== Hen egg vitelline membrane proteins in fresh eggs and eggs stored 28 days at 4°C or 20°C ==

The vitelline membrane is an acellular protein layer that separates the yolk from the egg white, and it weakens during prolonged storage, more so at warmer temperatures. Membranes were taken from freshly laid eggs of 71–73-week-old Lohmann Tradition laying hens and from eggs kept for 28 days at 4°C or 20°C. Each membrane was washed free of yolk and adhering egg white, freeze-dried and dissolved in SDS buffer. Membranes were pooled four per sample before in-gel digestion and LC-MS/MS.

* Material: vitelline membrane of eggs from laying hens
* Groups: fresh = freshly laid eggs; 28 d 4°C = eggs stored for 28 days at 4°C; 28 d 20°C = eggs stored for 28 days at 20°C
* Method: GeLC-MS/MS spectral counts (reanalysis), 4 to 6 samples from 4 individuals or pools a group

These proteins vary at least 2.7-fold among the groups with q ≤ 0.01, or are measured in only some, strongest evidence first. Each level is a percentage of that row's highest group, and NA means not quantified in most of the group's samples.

* OC17 Ovocleidin-17 [V5NUE7] [fresh = 9, 28 d 4°C = 41, 28 d 20°C = 100]
* TNC Tenascin [P10039] [fresh = 95, 28 d 4°C = 100, 28 d 20°C = 18]
* PTN Pleiotrophin [P32760] [fresh = 100, 28 d 4°C = 12, 28 d 20°C = 19]
* COCH Cochlin [O42163] [fresh = 100, 28 d 4°C = 80, 28 d 20°C = 20]
* SERPINE2 Serpin family E member 2 [A0A8V1ACC3] [fresh = 100, 28 d 4°C = 63, 28 d 20°C = 20]

Several proteins differ between storage conditions. Pleiotrophin is lower after storage at either temperature, while tenascin, cochlin and serpin E2 fall mainly at 20°C, consistent with greater loss or breakdown of membrane matrix proteins in warm storage. Ovocleidin-17, an eggshell matrix protein, rises with storage and is highest at 20°C, which may reflect exchange with surrounding egg compartments rather than synthesis in the membrane.